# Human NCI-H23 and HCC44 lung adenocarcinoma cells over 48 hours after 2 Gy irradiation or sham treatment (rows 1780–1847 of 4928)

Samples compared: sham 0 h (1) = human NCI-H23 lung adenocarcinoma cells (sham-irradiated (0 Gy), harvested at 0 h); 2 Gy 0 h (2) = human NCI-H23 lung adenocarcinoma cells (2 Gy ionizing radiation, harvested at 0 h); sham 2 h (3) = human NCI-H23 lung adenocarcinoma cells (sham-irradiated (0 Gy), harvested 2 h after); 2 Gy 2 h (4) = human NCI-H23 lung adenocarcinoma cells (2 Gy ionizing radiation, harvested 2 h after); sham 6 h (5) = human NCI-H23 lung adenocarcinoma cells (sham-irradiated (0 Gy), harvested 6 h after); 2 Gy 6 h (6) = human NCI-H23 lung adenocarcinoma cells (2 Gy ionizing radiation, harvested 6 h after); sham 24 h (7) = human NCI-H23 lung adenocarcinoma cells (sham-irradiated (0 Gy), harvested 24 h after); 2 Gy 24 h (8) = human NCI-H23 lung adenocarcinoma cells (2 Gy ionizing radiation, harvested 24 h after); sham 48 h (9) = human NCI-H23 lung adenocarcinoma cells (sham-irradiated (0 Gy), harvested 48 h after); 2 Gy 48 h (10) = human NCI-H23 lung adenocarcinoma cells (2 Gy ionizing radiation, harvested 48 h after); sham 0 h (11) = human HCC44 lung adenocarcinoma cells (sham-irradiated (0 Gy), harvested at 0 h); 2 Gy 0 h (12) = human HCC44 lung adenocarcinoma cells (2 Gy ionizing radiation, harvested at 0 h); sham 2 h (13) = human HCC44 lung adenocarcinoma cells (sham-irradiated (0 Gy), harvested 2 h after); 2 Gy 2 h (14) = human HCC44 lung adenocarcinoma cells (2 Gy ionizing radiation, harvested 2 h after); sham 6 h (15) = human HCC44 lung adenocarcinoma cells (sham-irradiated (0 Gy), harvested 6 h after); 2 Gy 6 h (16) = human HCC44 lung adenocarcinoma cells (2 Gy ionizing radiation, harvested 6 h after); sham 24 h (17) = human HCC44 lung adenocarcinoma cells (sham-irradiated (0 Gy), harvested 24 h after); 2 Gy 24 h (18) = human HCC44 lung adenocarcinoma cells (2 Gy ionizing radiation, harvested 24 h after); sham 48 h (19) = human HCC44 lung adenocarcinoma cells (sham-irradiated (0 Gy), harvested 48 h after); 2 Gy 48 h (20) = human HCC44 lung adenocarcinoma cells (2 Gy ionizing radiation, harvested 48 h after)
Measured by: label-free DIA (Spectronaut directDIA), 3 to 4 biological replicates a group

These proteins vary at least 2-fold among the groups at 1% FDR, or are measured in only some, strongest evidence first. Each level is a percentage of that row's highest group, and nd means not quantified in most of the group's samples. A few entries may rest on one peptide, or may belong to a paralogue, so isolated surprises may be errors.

| gene | accession | description | sham 0 h (1) | 2 Gy 0 h (2) | sham 2 h (3) | 2 Gy 2 h (4) | sham 6 h (5) | 2 Gy 6 h (6) | sham 24 h (7) | 2 Gy 24 h (8) | sham 48 h (9) | 2 Gy 48 h (10) | sham 0 h (11) | 2 Gy 0 h (12) | sham 2 h (13) | 2 Gy 2 h (14) | sham 6 h (15) | 2 Gy 6 h (16) | sham 24 h (17) | 2 Gy 24 h (18) | sham 48 h (19) | 2 Gy 48 h (20) |
| --- | --- | --- | --- | --- | --- | --- | --- | --- | --- | --- | --- | --- | --- | --- | --- | --- | --- | --- | --- | --- | --- | --- |
| FMNL1 | O95466 | Formin-like protein 1 | 41 | 47 | 36 | 48 | 42 | 45 | 49 | 46 | 47 | 44 | 87 | 92 | 76 | 78 | 75 | 78 | 90 | 89 | 100 | 94 |
| G6PD | P11413 | Glucose-6-phosphate 1-dehydrogenase | 28 | 29 | 33 | 36 | 34 | 36 | 37 | 45 | 49 | 46 | 53 | 56 | 93 | 48 | 64 | 68 | 95 | 58 | 100 | 77 |
| PTPN3 | P26045 | Tyrosine-protein phosphatase non-receptor type 3 | 88 | 96 | 72 | 89 | 90 | 79 | 88 | 100 | 85 | 76 | 33 | 29 | 28 | 36 | 26 | 32 | 35 | 42 | 39 | 38 |
| SLC2A6 | Q9UGQ3 | Solute carrier family 2, facilitated glucose transporter member 6 | 25 | 22 | 26 | 27 | 22 | 27 | 20 | 22 | nd | 24 | 100 | 72 | 57 | 72 | 80 | 78 | 63 | 61 | 67 | 65 |
| MGAT1 | P26572 | Alpha-1,3-mannosyl-glycoprotein 2-beta-N-acetylglucosaminyltransferase | 62 | 61 | 46 | 56 | 60 | 46 | 41 | 40 | 33 | 32 | 97 | 100 | 82 | 78 | 80 | 83 | 59 | 70 | 54 | 67 |
| CAMSAP1 | Q5T5Y3 | Calmodulin-regulated spectrin-associated protein 1 | 39 | 41 | 45 | 50 | 44 | 46 | 49 | 51 | 49 | 60 | 78 | 83 | 100 | 79 | 93 | 93 | 80 | 74 | 74 | 68 |
| PPP1R12C | Q9BZL4 | Protein phosphatase 1 regulatory subunit 12C | 34 | 38 | 37 | 31 | 30 | 35 | 36 | 35 | 36 | 37 | 64 | 64 | 63 | 62 | 75 | 67 | 71 | 75 | 100 | 80 |
| CWC22 | Q9HCG8 | Pre-mRNA-splicing factor CWC22 homolog | 100 | 62 | 66 | 71 | 67 | 64 | 76 | 76 | 64 | 76 | 28 | 27 | 23 | 26 | 28 | 22 | 29 | 34 | 23 | 25 |
| ID1 | P41134 | DNA-binding protein inhibitor ID-1 | 35 | 46 | 45 | 37 | 30 | 39 | 44 | 48 | 37 | 42 | 54 | 74 | 66 | 69 | 69 | 70 | 71 | 66 | 100 | 79 |
| AURKB | Q96GD4 | Aurora kinase B | 90 | 81 | 71 | 83 | 92 | 84 | 100 | 98 | 62 | 56 | 51 | 49 | 53 | 61 | 47 | 56 | 35 | 49 | 26 | 33 |
| RDH13 | Q8NBN7 | Retinol dehydrogenase 13 | 58 | 51 | 38 | 49 | 50 | 42 | 38 | 41 | 40 | 38 | 100 | 96 | 86 | 91 | 87 | 93 | 78 | 87 | 91 | 100 |
| GGA1 | Q9UJY5 | ADP-ribosylation factor-binding protein GGA1 | 67 | 74 | 75 | 72 | 74 | 89 | 80 | 92 | 94 | 100 | 34 | 37 | 36 | 33 | 39 | 32 | 46 | 36 | 41 | 32 |
| TBC1D22B | Q9NU19 | TBC1 domain family member 22B | 75 | 71 | 77 | 81 | 85 | 87 | 79 | 85 | 90 | 100 | 31 | 25 | 43 | 34 | 36 | 42 | 40 | 37 | 39 | 38 |
| EXOC3 | O60645 | Exocyst complex component 3 | 46 | 53 | 46 | 50 | 51 | 45 | 45 | 46 | 53 | 49 | 77 | 73 | 85 | 79 | 83 | 84 | 79 | 89 | 84 | 100 |
| DTYMK | P23919 | Thymidylate kinase | 83 | 88 | 94 | 90 | 87 | 95 | 92 | 94 | 95 | 100 | 37 | 38 | 39 | 39 | 40 | 38 | 53 | 41 | 49 | 47 |
| MFGE8 | Q08431 | Lactadherin | 35 | 36 | 25 | 32 | 40 | 32 | 37 | 40 | 62 | 45 | 88 | 79 | 68 | 49 | 73 | 71 | 72 | 92 | 83 | 100 |
| DHX40 | Q8IX18 | Probable ATP-dependent RNA helicase DHX40 | 66 | 63 | 82 | 90 | 80 | 86 | 93 | 100 | 89 | 85 | 30 | 29 | 39 | 43 | 34 | 42 | 36 | 36 | 36 | 41 |
| MAIP1 | Q8WWC4 | m-AAA protease-interacting protein 1, mitochondrial | 98 | 100 | 69 | 80 | 94 | 82 | 72 | 79 | 75 | 73 | 43 | 49 | 48 | 52 | 41 | 46 | 46 | 49 | 48 | 56 |
| HSPA1A/HSPA1B | P0DMV8 | Heat shock 70 kDa protein 1A | 67 | 70 | 100 | 86 | 77 | 87 | 85 | 94 | 97 | 98 | 38 | 36 | 43 | 41 | 40 | 41 | 44 | 32 | 40 | 33 |
| NAGLU | P54802 | Alpha-N-acetylglucosaminidase | 28 | 38 | 24 | 29 | 30 | 28 | 32 | 34 | 53 | 35 | 51 | 43 | 49 | 49 | 57 | 59 | 65 | 75 | 85 | 100 |
| ACSF2 | Q96CM8 | Medium-chain acyl-CoA ligase ACSF2, mitochondrial | 53 | 52 | 34 | 38 | 46 | 45 | 47 | 54 | 73 | 60 | 28 | 25 | 30 | 36 | 32 | 32 | 45 | 48 | 83 | 100 |
| SUMO1 | P63165 | Small ubiquitin-related modifier 1 | 95 | 96 | 97 | 68 | 88 | 84 | 97 | 87 | 88 | 100 | 34 | 35 | 27 | 38 | 42 | 33 | 41 | 43 | 54 | 42 |
| CPNE3 | O75131 | Copine-3 | 31 | 33 | 34 | 35 | 26 | 31 | 33 | 32 | 28 | 33 | 100 | 92 | 94 | 81 | 88 | 94 | 50 | 48 | 44 | 37 |
| SERPINB1 | P30740 | Leukocyte elastase inhibitor | 4 | nd | nd | 9 | nd | nd | nd | 4 | nd | 13 | 50 | 49 | 49 | 41 | 57 | 49 | 100 | 53 | 100 | 70 |
| SMAGP | Q0VAQ4 | Small cell adhesion glycoprotein | 17 | 34 | 24 | 21 | 11 | 27 | 22 | 23 | 22 | 33 | 84 | 52 | 63 | 48 | 56 | 100 | 56 | 76 | 57 | 48 |
| ANO8 | Q9HCE9 | Anoctamin-8 | 84 | 82 | 82 | 71 | 82 | 63 | 83 | 86 | 100 | 89 | 34 | 45 | 29 | 35 | 28 | 27 | 31 | 26 | 38 | 44 |
| YRDC | Q86U90 | Threonylcarbamoyl-AMP synthase | 87 | 100 | 84 | 95 | 97 | 93 | 84 | 83 | 85 | 89 | 62 | 59 | 51 | 58 | 57 | 56 | 43 | 38 | 41 | 41 |
| PNO1 | Q9NRX1 | RNA-binding protein PNO1 | 100 | 68 | 87 | 84 | 82 | 72 | 77 | 70 | 63 | 60 | 51 | 48 | 45 | 44 | 48 | 47 | 34 | 36 | 32 | 39 |
| NCAPD2 | Q15021 | Condensin complex subunit 1 | 85 | 80 | 95 | 98 | 87 | 94 | 90 | 99 | 89 | 100 | 43 | 45 | 54 | 51 | 48 | 50 | 46 | 45 | 45 | 46 |
| GPS1 | Q13098 | COP9 signalosome complex subunit 1 | 68 | 59 | 76 | 74 | 72 | 85 | 83 | 92 | 100 | 88 | 43 | 37 | 42 | 43 | 45 | 42 | 53 | 40 | 43 | 38 |
| ASB9 | Q96DX5 | Ankyrin repeat and SOCS box protein 9 | 56 | 50 | 59 | 47 | 55 | 72 | 71 | 81 | 100 | 90 | nd | nd | nd | nd | 12 | nd | 23 | 27 | 71 | 31 |
| UBL5 | Q9BZL1 | Ubiquitin-like protein 5 | 91 | 81 | 100 | 86 | 89 | 95 | 86 | 81 | 30 | 34 | 52 | 55 | 50 | 59 | 62 | 57 | 68 | 62 | 71 | 63 |
| PROSER3 | A0A2R8Y8D9 | Proline and serine rich 3 | 36 | 39 | 52 | 38 | 41 | 38 | 41 | 34 | 26 | 31 | 54 | 70 | 55 | 66 | 64 | 72 | 77 | 66 | 100 | 69 |
| PELP1 | Q8IZL8 | Proline-, glutamic acid- and leucine-rich protein 1 | 100 | 54 | 65 | 47 | 51 | 56 | 70 | 50 | 49 | 42 | 30 | 36 | 21 | 27 | 32 | 19 | 33 | 42 | 36 | 36 |
| FAM98A | Q8NCA5 | Protein FAM98A | 39 | 33 | 35 | 47 | 41 | 34 | 36 | 36 | 38 | 37 | 87 | 97 | 100 | 85 | 85 | 95 | 72 | 96 | 53 | 68 |
| PTPN11 | Q06124 | Tyrosine-protein phosphatase non-receptor type 11 | 64 | 63 | 69 | 74 | 76 | 81 | 82 | 89 | 100 | 87 | 34 | 35 | 53 | 47 | 44 | 48 | 54 | 46 | 49 | 49 |
| KIF3A | Q9Y496 | Kinesin-like protein KIF3A | 61 | 61 | 77 | 83 | 72 | 82 | 83 | 96 | 100 | 88 | 26 | 32 | 49 | 32 | 31 | 31 | 42 | 32 | 29 | 33 |
| SMIM14 | Q96QK8 | Small integral membrane protein 14 | 34 | 40 | 37 | 24 | 29 | 38 | 60 | 64 | 100 | 76 | 9 | nd | 15 | 26 | 11 | 14 | 32 | 27 | 32 | 29 |
| FMNL3 | Q8IVF7 | Formin-like protein 3 | 40 | 41 | 31 | 49 | 45 | 38 | 40 | 40 | 41 | 47 | 100 | 90 | 100 | 79 | 77 | 84 | 63 | 85 | 49 | 64 |
| IFITM3 | Q01628 | Interferon-induced transmembrane protein 3 | 36 | 45 | 45 | 31 | 43 | 43 | 44 | 47 | 43 | 42 | 21 | 26 | 25 | 33 | 29 | 32 | 46 | 44 | 100 | 70 |
| UBE3B | Q7Z3V4 | Ubiquitin-protein ligase E3B | 62 | 59 | 71 | 65 | 66 | 63 | 79 | 91 | 88 | 100 | 23 | nd | 41 | 29 | 27 | 25 | 32 | 32 | 49 | 32 |
| MORF4L1 | Q9UBU8 | Mortality factor 4-like protein 1 | 62 | 44 | 43 | 45 | 42 | 38 | 34 | 34 | 28 | 25 | 90 | 87 | 100 | 96 | 98 | 90 | 77 | 95 | 65 | 60 |
| PRMT5 | O14744 | Protein arginine N-methyltransferase 5 | 62 | 63 | 82 | 85 | 70 | 93 | 91 | 100 | 96 | 92 | 36 | 38 | 38 | 34 | 35 | 35 | 50 | 30 | 36 | 29 |
| MTO1 | Q9Y2Z2 | 5-taurinomethyluridine-[tRNA] synthase subunit MTO1, mitochondrial | 100 | 96 | 72 | 83 | 99 | 77 | 68 | 79 | 68 | 61 | 50 | 46 | 44 | 48 | 38 | 46 | 35 | 45 | 35 | 44 |
| CSK | P41240 | Tyrosine-protein kinase CSK | 65 | 60 | 74 | 80 | 81 | 83 | 84 | 93 | 100 | 92 | 33 | 37 | 45 | 48 | 48 | 50 | 57 | 61 | 61 | 71 |
| MEGF8 | Q7Z7M0 | Multiple epidermal growth factor-like domains protein 8 | 20 | 26 | 17 | 20 | 17 | 30 | 28 | 39 | 41 | 34 | 41 | 21 | 44 | 35 | 44 | 46 | 69 | 71 | 90 | 100 |
| MITD1 | Q8WV92 | MIT domain-containing protein 1 | 100 | 91 | 83 | 89 | 92 | 84 | 87 | 85 | 81 | 75 | 44 | 43 | 46 | 48 | 49 | 49 | 40 | 46 | 43 | 40 |
| PLEKHA3 | Q9HB20 | Pleckstrin homology domain-containing family A member 3 | 86 | 85 | 87 | 95 | 100 | 99 | 89 | 85 | 97 | 72 | 49 | 29 | 53 | 57 | 43 | 51 | 58 | 64 | 46 | 59 |
| C18orf32 | Q8TCD1 | UPF0729 protein C18orf32 | 76 | 97 | 100 | 57 | 72 | 62 | 77 | 62 | 74 | 61 | 26 | 19 | 24 | 32 | 22 | 23 | 30 | 29 | 42 | 32 |
| PTPN1 | P18031 | Tyrosine-protein phosphatase non-receptor type 1 | 100 | 99 | 73 | 81 | 91 | 82 | 69 | 73 | 78 | 77 | 47 | 46 | 44 | 47 | 42 | 47 | 41 | 47 | 42 | 48 |
| STK3 | Q13188 | Serine/threonine-protein kinase 3 | 74 | 80 | 82 | 85 | 76 | 79 | 84 | 88 | 99 | 100 | 40 | 34 | 49 | 43 | 41 | 41 | 40 | 43 | 47 | 48 |
| FCGRT | P55899 | IgG receptor FcRn large subunit p51 | 42 | 56 | 37 | 37 | 41 | 38 | 57 | 53 | 100 | 88 | nd | nd | nd | 21 | nd | nd | nd | nd | 15 | 15 |
| ZNRD2 | O60232 | Protein ZNRD2 | 49 | 55 | 81 | 59 | 44 | 78 | 75 | 75 | 75 | 100 | 23 | 21 | 25 | 28 | 27 | 28 | 45 | 24 | 41 | 15 |
| C2orf76 | Q3KRA6 | UPF0538 protein C2orf76 | 62 | 51 | 66 | 84 | 59 | 77 | 96 | 100 | 93 | 85 | nd | nd | nd | nd | nd | nd | nd | nd | 11 | nd |
| REEP5 | Q00765 | Receptor expression-enhancing protein 5 | 39 | 47 | 45 | 43 | 36 | 43 | 34 | 33 | 37 | 43 | 83 | 80 | 71 | 79 | 78 | 81 | 75 | 71 | 100 | 81 |
| HDHD5 | Q9BXW7 | Haloacid dehalogenase-like hydrolase domain-containing 5 | 44 | 44 | 29 | 36 | 43 | 33 | 34 | 36 | 44 | 38 | 60 | 67 | 68 | 71 | 68 | 70 | 78 | 82 | 90 | 100 |
| PAQR7 | Q86WK9 | Membrane progestin receptor alpha | 90 | 100 | 66 | 80 | 90 | 84 | 68 | 70 | 73 | 70 | 32 | 37 | 38 | 57 | 44 | 31 | 21 | 27 | 29 | 37 |
| FOSL1 | P15407 | Fos-related antigen 1 | 44 | 32 | 34 | 30 | 37 | 28 | 26 | 23 | 22 | 26 | 84 | 100 | 75 | 69 | 75 | 61 | 22 | 33 | 15 | 19 |
| PCLAF | Q15004 | PCNA-associated factor | 96 | 62 | 100 | 46 | 38 | 55 | 49 | 41 | 20 | 9 | 91 | 70 | 54 | 89 | 67 | 96 | 77 | 86 | 81 | 56 |
| MAP3K2 | Q9Y2U5 | Mitogen-activated protein kinase kinase kinase 2 | 67 | 54 | 84 | 78 | 65 | 93 | 75 | 92 | 100 | 91 | 26 | 27 | 28 | 28 | 31 | 26 | 42 | 20 | 26 | 23 |
| WDR77 | Q9BQA1 | Methylosome protein WDR77 | 60 | 61 | 82 | 86 | 65 | 85 | 89 | 100 | 90 | 89 | 36 | 28 | 38 | 32 | 37 | 34 | 49 | 28 | 36 | 27 |
| RBM18 | Q96H35 | Probable RNA-binding protein 18 | 40 | 31 | 34 | 49 | 26 | 37 | 30 | 31 | 35 | 35 | 82 | 74 | 95 | 89 | 98 | 100 | 67 | 83 | 70 | 65 |
| PMEPA1 | Q969W9 | Protein TMEPAI | 96 | 100 | 71 | 58 | 78 | 75 | 82 | 61 | 31 | 37 | 49 | 39 | 40 | 53 | 42 | 54 | 15 | nd | 15 | nd |
| LPP | Q93052 | Lipoma-preferred partner | 38 | 40 | 42 | 56 | 43 | 44 | 51 | 53 | 60 | 55 | 89 | 95 | 92 | 78 | 83 | 89 | 100 | 86 | 85 | 96 |
| SH3GL1 | Q99961 | Endophilin-A2 | 75 | 88 | 100 | 75 | 76 | 97 | 95 | 86 | 83 | 92 | 37 | 41 | 31 | 36 | 38 | 33 | 45 | 28 | 41 | 28 |
| RBMS1 | P29558 | RNA-binding motif, single-stranded-interacting protein 1 | 48 | 41 | 57 | 49 | 48 | 39 | 49 | 36 | 30 | 40 | 100 | 97 | 99 | 83 | 85 | 78 | 68 | 80 | 67 | 66 |
| COQ10B | Q9H8M1 | Coenzyme Q-binding protein COQ10 homolog B, mitochondrial | 79 | 83 | 55 | 79 | 92 | 61 | 63 | 74 | 82 | 100 | 42 | 35 | 42 | 43 | 33 | 32 | 24 | 30 | 27 | 31 |
| ACTR5 | Q9H9F9 | Actin-related protein 5 | 100 | 70 | 98 | 86 | 88 | 90 | 94 | 84 | 70 | 68 | 25 | 35 | 25 | 22 | 29 | 23 | 30 | 33 | 23 | 21 |